## Proteome of PMA-differentiated human THP-1 macrophages: unstimulated, IFN-γ plus LPS, and IL-4 plus IL-13 (1 to 147 of 886)

THP-1 is a human monocytic leukaemia cell line. It was turned into macrophage-like cells with the phorbol ester PMA for 24 h, and these cells served as M0. They were then polarized toward M1 with interferon-γ plus lipopolysaccharide for 48 h, or toward M2 with interleukin-4 plus interleukin-13 for 72 h. Whole-cell protein was measured by label-free mass spectrometry.

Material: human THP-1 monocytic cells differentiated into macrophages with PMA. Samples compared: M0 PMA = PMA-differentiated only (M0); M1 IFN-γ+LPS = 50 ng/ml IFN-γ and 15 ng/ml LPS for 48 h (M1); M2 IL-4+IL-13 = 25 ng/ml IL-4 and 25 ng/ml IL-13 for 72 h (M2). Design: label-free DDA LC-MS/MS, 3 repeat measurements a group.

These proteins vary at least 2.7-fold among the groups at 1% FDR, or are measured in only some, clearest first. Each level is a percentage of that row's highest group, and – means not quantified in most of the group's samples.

  IFIT3 Interferon-induced protein with tetratricopeptide repeats 3 [O14879]: M0 PMA = 7, M1 IFN-γ+LPS = 100, M2 IL-4+IL-13 = <1
  TGM2 Protein-glutamine gamma-glutamyltransferase 2 [P21980]: M0 PMA = 1, M1 IFN-γ+LPS = 10, M2 IL-4+IL-13 = 100
  CCL20 C-C motif chemokine 20 [P78556]: M0 PMA = 1, M1 IFN-γ+LPS = 100, M2 IL-4+IL-13 = 20
  IDO1 Indoleamine 2,3-dioxygenase 1 [P14902]: M0 PMA = 3, M1 IFN-γ+LPS = 100, M2 IL-4+IL-13 = 3
  OASL 2'-5'-oligoadenylate synthase-like protein [Q15646]: M0 PMA = 4, M1 IFN-γ+LPS = 100, M2 IL-4+IL-13 = <1
  MX1 Interferon-induced GTP-binding protein Mx1 [P20591]: M0 PMA = 24, M1 IFN-γ+LPS = 100, M2 IL-4+IL-13 = 2
  CXCL10 C-X-C motif chemokine 10 [P02778]: M0 PMA = 3, M1 IFN-γ+LPS = 100, M2 IL-4+IL-13 = 2
  GBP1 Guanylate-binding protein 1 [P32455]: M0 PMA = 3, M1 IFN-γ+LPS = 100, M2 IL-4+IL-13 = 5
  NT5E 5'-nucleotidase [P21589]: M0 PMA = 2, M1 IFN-γ+LPS = 100, M2 IL-4+IL-13 = 35
  MCM6 DNA replication licensing factor MCM6 [Q14566]: M0 PMA = 100, M1 IFN-γ+LPS = 7, M2 IL-4+IL-13 = 2
  CCL5 C-C motif chemokine 5 [P13501]: M0 PMA = 4, M1 IFN-γ+LPS = 100, M2 IL-4+IL-13 = 70
  IL1RN Interleukin-1 receptor antagonist protein [P18510]: M0 PMA = 1, M1 IFN-γ+LPS = 66, M2 IL-4+IL-13 = 100
  ALDH1A2 Retinal dehydrogenase 2 [O94788]: M0 PMA = 6, M1 IFN-γ+LPS = 4, M2 IL-4+IL-13 = 100
  IFI44 Interferon-induced protein 44 [Q8TCB0]: M0 PMA = 17, M1 IFN-γ+LPS = 100, M2 IL-4+IL-13 = 2
  MCM3 DNA replication licensing factor MCM3 [P25205]: M0 PMA = 100, M1 IFN-γ+LPS = 9, M2 IL-4+IL-13 = 2
  FCRLA Fc receptor-like A [Q7L513]: M0 PMA = 2, M1 IFN-γ+LPS = 16, M2 IL-4+IL-13 = 100
  NES Nestin [P48681]: M0 PMA = 4, M1 IFN-γ+LPS = 33, M2 IL-4+IL-13 = 100
  SLPI Antileukoproteinase [P03973]: M0 PMA = 100, M1 IFN-γ+LPS = 20, M2 IL-4+IL-13 = 3
  UPP1 Uridine phosphorylase 1 [Q16831]: M0 PMA = 5, M1 IFN-γ+LPS = 85, M2 IL-4+IL-13 = 100
  GPC4 Glypican-4 [O75487]: M0 PMA = 13, M1 IFN-γ+LPS = 4, M2 IL-4+IL-13 = 100
  ISG15 Ubiquitin-like protein ISG15 [P05161]: M0 PMA = 15, M1 IFN-γ+LPS = 100, M2 IL-4+IL-13 = 5
  CTTN Src substrate cortactin [Q14247]: M0 PMA = 3, M1 IFN-γ+LPS = 84, M2 IL-4+IL-13 = 100
  GBP5 Guanylate-binding protein 5 [Q96PP8]: M0 PMA = 4, M1 IFN-γ+LPS = 100, M2 IL-4+IL-13 = 4
  P2RX7 P2X purinoceptor 7 [Q99572]: M0 PMA = 12, M1 IFN-γ+LPS = 100, M2 IL-4+IL-13 = <1
  CRABP2 Cellular retinoic acid-binding protein 2 [P29373]: M0 PMA = –, M1 IFN-γ+LPS = 2, M2 IL-4+IL-13 = 100
  IL1B Interleukin-1 beta [P01584]: M0 PMA = 34, M1 IFN-γ+LPS = 100, M2 IL-4+IL-13 = 5
  TFPI2 Tissue factor pathway inhibitor 2 [P48307]: M0 PMA = 7, M1 IFN-γ+LPS = 100, M2 IL-4+IL-13 = 40
  WARS1 Tryptophan--tRNA ligase, cytoplasmic [P23381]: M0 PMA = 9, M1 IFN-γ+LPS = 100, M2 IL-4+IL-13 = 17
  SOD2 Superoxide dismutase [Mn], mitochondrial [P04179]: M0 PMA = 6, M1 IFN-γ+LPS = 100, M2 IL-4+IL-13 = 19
  TIMP1 Metalloproteinase inhibitor 1 [P01033]: M0 PMA = 2, M1 IFN-γ+LPS = 24, M2 IL-4+IL-13 = 100
  ITGAM Integrin alpha-M [P11215]: M0 PMA = 6, M1 IFN-γ+LPS = 29, M2 IL-4+IL-13 = 100
  GBP4 Guanylate-binding protein 4 [Q96PP9]: M0 PMA = 6, M1 IFN-γ+LPS = 100, M2 IL-4+IL-13 = 2
  GBP2 Guanylate-binding protein 2 [P32456]: M0 PMA = 7, M1 IFN-γ+LPS = 100, M2 IL-4+IL-13 = 5
  ACOD1 Cis-aconitate decarboxylase [A6NK06]: M0 PMA = <1, M1 IFN-γ+LPS = 100, M2 IL-4+IL-13 = 3
  MGLL Monoglyceride lipase [Q99685]: M0 PMA = 2, M1 IFN-γ+LPS = 67, M2 IL-4+IL-13 = 100
  ISG20 Interferon-stimulated gene 20 kDa protein [Q96AZ6]: M0 PMA = 3, M1 IFN-γ+LPS = 100, M2 IL-4+IL-13 = 5
  NAMPT Nicotinamide phosphoribosyltransferase [P43490]: M0 PMA = 9, M1 IFN-γ+LPS = 100, M2 IL-4+IL-13 = 30
  TAP1 Antigen peptide transporter 1 [Q03518]: M0 PMA = 10, M1 IFN-γ+LPS = 100, M2 IL-4+IL-13 = 17
  PTGS2 Prostaglandin G/H synthase 2 [P35354]: M0 PMA = –, M1 IFN-γ+LPS = 100, M2 IL-4+IL-13 = 2
  IFIT2 Interferon-induced protein with tetratricopeptide repeats 2 [P09913]: M0 PMA = 8, M1 IFN-γ+LPS = 100, M2 IL-4+IL-13 = 4
  SQSTM1 Sequestosome-1 [Q13501]: M0 PMA = 100, M1 IFN-γ+LPS = 24, M2 IL-4+IL-13 = 9
  LSP1 Lymphocyte-specific protein 1 [P33241]: M0 PMA = 7, M1 IFN-γ+LPS = 55, M2 IL-4+IL-13 = 100
  MX2 Interferon-induced GTP-binding protein Mx2 [P20592]: M0 PMA = 45, M1 IFN-γ+LPS = 100, M2 IL-4+IL-13 = 7
  STMN1 Stathmin [P16949]: M0 PMA = 100, M1 IFN-γ+LPS = 11, M2 IL-4+IL-13 = 10
  C1orf198 Uncharacterized protein C1orf198 [Q9H425]: M0 PMA = 2, M1 IFN-γ+LPS = 100, M2 IL-4+IL-13 = 8
  IFIT1 Antiviral innate immune response effector IFIT1 [P09914]: M0 PMA = 16, M1 IFN-γ+LPS = 100, M2 IL-4+IL-13 = 10
  CMPK2 UMP-CMP kinase 2, mitochondrial [Q5EBM0]: M0 PMA = 22, M1 IFN-γ+LPS = 100, M2 IL-4+IL-13 = 10
  PINLYP phospholipase A2 inhibitor and Ly6/PLAUR domain-containing protein [A6NC86]: M0 PMA = 6, M1 IFN-γ+LPS = 100, M2 IL-4+IL-13 = 52
  SLAMF8 SLAM family member 8 [Q9P0V8]: M0 PMA = 4, M1 IFN-γ+LPS = 100, M2 IL-4+IL-13 = 63
  PARVA Alpha-parvin [Q9NVD7]: M0 PMA = 8, M1 IFN-γ+LPS = 100, M2 IL-4+IL-13 = 99
  APOL2 Apolipoprotein L2 [Q9BQE5]: M0 PMA = 7, M1 IFN-γ+LPS = 100, M2 IL-4+IL-13 = 10
  RSAD2 S-adenosylmethionine-dependent nucleotide dehydratase RSAD2 [Q8WXG1]: M0 PMA = 2, M1 IFN-γ+LPS = 100, M2 IL-4+IL-13 = 2
  CD59 CD59 glycoprotein [P13987]: M0 PMA = 6, M1 IFN-γ+LPS = 100, M2 IL-4+IL-13 = 63
  DUT Deoxyuridine 5'-triphosphate nucleotidohydrolase, mitochondrial [P33316]: M0 PMA = 100, M1 IFN-γ+LPS = 13, M2 IL-4+IL-13 = 4
  CXCL8 Interleukin-8 [P10145]: M0 PMA = 3, M1 IFN-γ+LPS = 100, M2 IL-4+IL-13 = 3
  ICAM1 Intercellular adhesion molecule 1 [P05362]: M0 PMA = 14, M1 IFN-γ+LPS = 100, M2 IL-4+IL-13 = 33
  MYO1B Unconventional myosin-Ib [O43795]: M0 PMA = 7, M1 IFN-γ+LPS = 80, M2 IL-4+IL-13 = 100
  CKAP4 Cytoskeleton-associated protein 4 [Q07065]: M0 PMA = 13, M1 IFN-γ+LPS = 100, M2 IL-4+IL-13 = 27
  TAP2 Antigen peptide transporter 2 [Q03519]: M0 PMA = 13, M1 IFN-γ+LPS = 100, M2 IL-4+IL-13 = 28
  SERPINB2 Plasminogen activator inhibitor 2 [P05120]: M0 PMA = 3, M1 IFN-γ+LPS = 100, M2 IL-4+IL-13 = 7
  IFIH1 Interferon-induced helicase C domain-containing protein 1 [Q9BYX4]: M0 PMA = 17, M1 IFN-γ+LPS = 100, M2 IL-4+IL-13 = 7
  HMOX1 Heme oxygenase 1 [P09601]: M0 PMA = 100, M1 IFN-γ+LPS = 8, M2 IL-4+IL-13 = 7
  HK2 Hexokinase-2 [P52789]: M0 PMA = 8, M1 IFN-γ+LPS = 100, M2 IL-4+IL-13 = 51
  OAS2 2'-5'-oligoadenylate synthase 2 [P29728]: M0 PMA = 53, M1 IFN-γ+LPS = 100, M2 IL-4+IL-13 = 10
  PC Pyruvate carboxylase, mitochondrial [P11498]: M0 PMA = 11, M1 IFN-γ+LPS = 42, M2 IL-4+IL-13 = 100
  WDFY4 WD repeat- and FYVE domain-containing protein 4 [Q6ZS81]: M0 PMA = 15, M1 IFN-γ+LPS = 53, M2 IL-4+IL-13 = 100
  BAK1 Bcl-2 homologous antagonist/killer [Q16611]: M0 PMA = 6, M1 IFN-γ+LPS = 100, M2 IL-4+IL-13 = 63
  BAZ1A Bromodomain adjacent to zinc finger domain protein 1A [Q9NRL2]: M0 PMA = 100, M1 IFN-γ+LPS = 32, M2 IL-4+IL-13 = 3
  SLC4A7 Sodium bicarbonate cotransporter 3 [Q9Y6M7]: M0 PMA = 10, M1 IFN-γ+LPS = 30, M2 IL-4+IL-13 = 100
  GDF15 Growth/differentiation factor 15 [Q99988]: M0 PMA = 16, M1 IFN-γ+LPS = 27, M2 IL-4+IL-13 = 100
  CD40 Tumor necrosis factor receptor superfamily member 5 [P25942]: M0 PMA = 14, M1 IFN-γ+LPS = 100, M2 IL-4+IL-13 = 11
  TRAFD1 TRAF-type zinc finger domain-containing protein 1 [O14545]: M0 PMA = 19, M1 IFN-γ+LPS = 100, M2 IL-4+IL-13 = 5
  GLUL Glutamine synthetase [P15104]: M0 PMA = 8, M1 IFN-γ+LPS = 100, M2 IL-4+IL-13 = 41
  JPT1 Jupiter microtubule associated homolog 1 [Q9UK76]: M0 PMA = 100, M1 IFN-γ+LPS = 8, M2 IL-4+IL-13 = 3
  INA Alpha-internexin [Q16352]: M0 PMA = 10, M1 IFN-γ+LPS = 100, M2 IL-4+IL-13 = 35
  TLR2 Toll-like receptor 2 [O60603]: M0 PMA = 22, M1 IFN-γ+LPS = 100, M2 IL-4+IL-13 = 6
  RCSD1 CapZ-interacting protein [Q6JBY9]: M0 PMA = 100, M1 IFN-γ+LPS = 32, M2 IL-4+IL-13 = 4
  TDO2 Tryptophan 2,3-dioxygenase [P48775]: M0 PMA = 58, M1 IFN-γ+LPS = 100, M2 IL-4+IL-13 = 10
  RNASEH2B Ribonuclease H2 subunit B [Q5TBB1]: M0 PMA = 100, M1 IFN-γ+LPS = 14, M2 IL-4+IL-13 = 5
  THBD Thrombomodulin [P07204]: M0 PMA = 5, M1 IFN-γ+LPS = 80, M2 IL-4+IL-13 = 100
  SATB1 DNA-binding protein SATB1 [Q01826]: M0 PMA = 100, M1 IFN-γ+LPS = 2, M2 IL-4+IL-13 = 4
  NCF1 Neutrophil cytosol factor 1 [P14598]: M0 PMA = 13, M1 IFN-γ+LPS = 100, M2 IL-4+IL-13 = 10
  IFIT5 Interferon-induced protein with tetratricopeptide repeats 5 [Q13325]: M0 PMA = 17, M1 IFN-γ+LPS = 100, M2 IL-4+IL-13 = 4
  GRN Progranulin [P28799]: M0 PMA = 100, M1 IFN-γ+LPS = 80, M2 IL-4+IL-13 = 13
  VIM Vimentin [P08670]: M0 PMA = 18, M1 IFN-γ+LPS = 100, M2 IL-4+IL-13 = 88
  CD109 CD109 antigen [Q6YHK3]: M0 PMA = 100, M1 IFN-γ+LPS = 8, M2 IL-4+IL-13 = 32
  PLSCR1 Phospholipid scramblase 1 [O15162]: M0 PMA = 20, M1 IFN-γ+LPS = 100, M2 IL-4+IL-13 = 3
  IFI44L Interferon-induced protein 44-like [Q53G44]: M0 PMA = 9, M1 IFN-γ+LPS = 100, M2 IL-4+IL-13 = –
  STAT1 Signal transducer and activator of transcription 1-alpha/beta [P42224]: M0 PMA = 44, M1 IFN-γ+LPS = 100, M2 IL-4+IL-13 = 18
  CD38 ADP-ribosyl cyclase/cyclic ADP-ribose hydrolase 1 [P28907]: M0 PMA = 13, M1 IFN-γ+LPS = 100, M2 IL-4+IL-13 = 5
  MCM2 DNA replication licensing factor MCM2 [P49736]: M0 PMA = 100, M1 IFN-γ+LPS = 12, M2 IL-4+IL-13 = 10
  RBM3 RNA-binding protein 3 [P98179]: M0 PMA = 100, M1 IFN-γ+LPS = 52, M2 IL-4+IL-13 = 10
  APP Amyloid-beta precursor protein [P05067]: M0 PMA = 8, M1 IFN-γ+LPS = 16, M2 IL-4+IL-13 = 100
  MCM5 DNA replication licensing factor MCM5 [P33992]: M0 PMA = 100, M1 IFN-γ+LPS = 16, M2 IL-4+IL-13 = 7
  TNFAIP3 Tumor necrosis factor alpha-induced protein 3 [P21580]: M0 PMA = 14, M1 IFN-γ+LPS = 100, M2 IL-4+IL-13 = 8
  LPL Lipoprotein lipase [P06858]: M0 PMA = 14, M1 IFN-γ+LPS = 7, M2 IL-4+IL-13 = 100
  NASP Nuclear autoantigenic sperm protein [P49321]: M0 PMA = 100, M1 IFN-γ+LPS = 26, M2 IL-4+IL-13 = 15
  PLAUR Urokinase plasminogen activator surface receptor [Q03405]: M0 PMA = 17, M1 IFN-γ+LPS = 100, M2 IL-4+IL-13 = 46
  ANPEP Aminopeptidase N [P15144]: M0 PMA = 18, M1 IFN-γ+LPS = 66, M2 IL-4+IL-13 = 100
  LACTB Serine beta-lactamase-like protein LACTB, mitochondrial [P83111]: M0 PMA = 19, M1 IFN-γ+LPS = 100, M2 IL-4+IL-13 = 58
  HLA-DRB1 HLA class II histocompatibility antigen, DRB1 beta chain [P01911]: M0 PMA = 11, M1 IFN-γ+LPS = 100, M2 IL-4+IL-13 = 15
  SQOR Sulfide:quinone oxidoreductase, mitochondrial [Q9Y6N5]: M0 PMA = 21, M1 IFN-γ+LPS = 100, M2 IL-4+IL-13 = 83
  PARP12 Protein mono-ADP-ribosyltransferase PARP12 [Q9H0J9]: M0 PMA = 16, M1 IFN-γ+LPS = 100, M2 IL-4+IL-13 = 8
  PCNA Proliferating cell nuclear antigen [P12004]: M0 PMA = 100, M1 IFN-γ+LPS = 27, M2 IL-4+IL-13 = 13
  STING1 Stimulator of interferon genes protein [Q86WV6]: M0 PMA = 100, M1 IFN-γ+LPS = 33, M2 IL-4+IL-13 = 10
  TYMP Thymidine phosphorylase [P19971]: M0 PMA = 26, M1 IFN-γ+LPS = 100, M2 IL-4+IL-13 = 20
  SDS L-serine dehydratase/L-threonine deaminase [P20132]: M0 PMA = 12, M1 IFN-γ+LPS = 100, M2 IL-4+IL-13 = 94
  STX11 Syntaxin-11 [O75558]: M0 PMA = 8, M1 IFN-γ+LPS = 100, M2 IL-4+IL-13 = 5
  RAB12 Ras-related protein Rab-12 [Q6IQ22]: M0 PMA = 9, M1 IFN-γ+LPS = 100, M2 IL-4+IL-13 = 44
  CEBPB CCAAT/enhancer-binding protein beta [P17676]: M0 PMA = 13, M1 IFN-γ+LPS = 100, M2 IL-4+IL-13 = 22
  UBR7 Putative E3 ubiquitin-protein ligase UBR7 [Q8N806]: M0 PMA = 100, M1 IFN-γ+LPS = 6, M2 IL-4+IL-13 = 22
  EIF2AK2 Interferon-induced, double-stranded RNA-activated protein kinase [P19525]: M0 PMA = 52, M1 IFN-γ+LPS = 100, M2 IL-4+IL-13 = 21
  SIN3A Paired amphipathic helix protein Sin3a [Q96ST3]: M0 PMA = 100, M1 IFN-γ+LPS = 27, M2 IL-4+IL-13 = 11
  DBN1 Drebrin [Q16643]: M0 PMA = 9, M1 IFN-γ+LPS = 18, M2 IL-4+IL-13 = 100
  INTS12 Integrator complex subunit 12 [Q96CB8]: M0 PMA = 32, M1 IFN-γ+LPS = 100, M2 IL-4+IL-13 = 6
  STAT2 Signal transducer and activator of transcription 2 [P52630]: M0 PMA = 31, M1 IFN-γ+LPS = 100, M2 IL-4+IL-13 = 12
  NIBAN2 Protein Niban 2 [Q96TA1]: M0 PMA = 21, M1 IFN-γ+LPS = 94, M2 IL-4+IL-13 = 100
  NT5C3A Cytosolic 5'-nucleotidase 3A [Q9H0P0]: M0 PMA = 31, M1 IFN-γ+LPS = 100, M2 IL-4+IL-13 = 8
  PEA15 Astrocytic phosphoprotein PEA-15 [Q15121]: M0 PMA = 23, M1 IFN-γ+LPS = 63, M2 IL-4+IL-13 = 100
  PARVB Beta-parvin [Q9HBI1]: M0 PMA = 4, M1 IFN-γ+LPS = 41, M2 IL-4+IL-13 = 100
  PARP10 Protein mono-ADP-ribosyltransferase PARP10 [Q53GL7]: M0 PMA = 34, M1 IFN-γ+LPS = 100, M2 IL-4+IL-13 = 8
  HPCAL1 Hippocalcin-like protein 1 [P37235]: M0 PMA = 23, M1 IFN-γ+LPS = 69, M2 IL-4+IL-13 = 100
  FCGR1A High affinity immunoglobulin gamma Fc receptor I [P12314]: M0 PMA = 100, M1 IFN-γ+LPS = 22, M2 IL-4+IL-13 = 10
  RNF40 E3 ubiquitin-protein ligase BRE1B [O75150]: M0 PMA = 100, M1 IFN-γ+LPS = 21, M2 IL-4+IL-13 = 5
  ARID1A AT-rich interactive domain-containing protein 1A [O14497]: M0 PMA = 100, M1 IFN-γ+LPS = 15, M2 IL-4+IL-13 = 9
  PML Protein PML [P29590]: M0 PMA = 23, M1 IFN-γ+LPS = 100, M2 IL-4+IL-13 = 20
  HELZ2 3'-5' exoribonuclease HELZ2 [Q9BYK8]: M0 PMA = 16, M1 IFN-γ+LPS = 100, M2 IL-4+IL-13 = 10
  DHFR Dihydrofolate reductase [P00374]: M0 PMA = 100, M1 IFN-γ+LPS = 5, M2 IL-4+IL-13 = 17
  GALE UDP-glucose 4-epimerase [Q14376]: M0 PMA = 12, M1 IFN-γ+LPS = 49, M2 IL-4+IL-13 = 100
  SH3GLB1 Endophilin-B1 [Q9Y371]: M0 PMA = 24, M1 IFN-γ+LPS = 100, M2 IL-4+IL-13 = 84
  STK38L Serine/threonine-protein kinase 38-like [Q9Y2H1]: M0 PMA = 24, M1 IFN-γ+LPS = 100, M2 IL-4+IL-13 = 15
  OAS1 2'-5'-oligoadenylate synthase 1 [P00973]: M0 PMA = 45, M1 IFN-γ+LPS = 100, M2 IL-4+IL-13 = 10
  LIPA Lysosomal acid lipase/cholesteryl ester hydrolase [P38571]: M0 PMA = 100, M1 IFN-γ+LPS = 5, M2 IL-4+IL-13 = 50
  TNFAIP2 Tumor necrosis factor alpha-induced protein 2 [Q03169]: M0 PMA = 15, M1 IFN-γ+LPS = 100, M2 IL-4+IL-13 = 24
  ZNFX1 NFX1-type zinc finger-containing protein 1 [Q9P2E3]: M0 PMA = 100, M1 IFN-γ+LPS = 24, M2 IL-4+IL-13 = 5
  CGGBP1 CGG triplet repeat-binding protein 1 [Q9UFW8]: M0 PMA = 100, M1 IFN-γ+LPS = 13, M2 IL-4+IL-13 = 6
  GBA1 Lysosomal acid glucosylceramidase [P04062]: M0 PMA = 29, M1 IFN-γ+LPS = 100, M2 IL-4+IL-13 = 11
  CD44 CD44 antigen [P16070]: M0 PMA = 23, M1 IFN-γ+LPS = 100, M2 IL-4+IL-13 = 67
  POLD3 DNA polymerase delta subunit 3 [Q15054]: M0 PMA = 100, M1 IFN-γ+LPS = 34, M2 IL-4+IL-13 = 8
  LRRC8A Volume-regulated anion channel subunit LRRC8A [Q8IWT6]: M0 PMA = 6, M1 IFN-γ+LPS = 23, M2 IL-4+IL-13 = 100
  UGDH UDP-glucose 6-dehydrogenase [O60701]: M0 PMA = 19, M1 IFN-γ+LPS = 49, M2 IL-4+IL-13 = 100
  ATF3 Cyclic AMP-dependent transcription factor ATF-3 [P18847]: M0 PMA = 8, M1 IFN-γ+LPS = 22, M2 IL-4+IL-13 = 100
  NCAPG Condensin complex subunit 3 [Q9BPX3]: M0 PMA = 100, M1 IFN-γ+LPS = 8, M2 IL-4+IL-13 = 9
  RND3 Rho-related GTP-binding protein RhoE [P61587]: M0 PMA = 16, M1 IFN-γ+LPS = 100, M2 IL-4+IL-13 = 32
  FBXO6 F-box only protein 6 [Q9NRD1]: M0 PMA = 8, M1 IFN-γ+LPS = 100, M2 IL-4+IL-13 = –
  AMPD3 AMP deaminase 3 [Q01432]: M0 PMA = 18, M1 IFN-γ+LPS = 100, M2 IL-4+IL-13 = 65
  TNKS1BP1 182 kDa tankyrase-1-binding protein [Q9C0C2]: M0 PMA = 19, M1 IFN-γ+LPS = 100, M2 IL-4+IL-13 = 68

The IFN-γ plus LPS state is dominated by interferon-stimulated and inflammatory proteins: IFIT3, OASL, MX1, GBP1, GBP5, ISG15, the tryptophan-degrading enzyme IDO1, the chemokine CXCL10 and IL-1β. The IL-4 plus IL-13 state is marked by transglutaminase 2 (TGM2), an established human alternative-activation marker, along with the retinoic-acid-synthesizing enzyme ALDH1A2 and CRABP2. The polarized cells spent two or three more days in culture after differentiation. If the M0 cells were harvested earlier, the higher DNA-replication and repair proteins in M0 (MCM3, MCM6, DNMT1, MSH2) may partly reflect time since differentiation rather than polarization. For each state, three cultures were pooled into one sample, and the three replicates are repeat instrument runs of that pool. They are technical replicates and do not capture biological variation.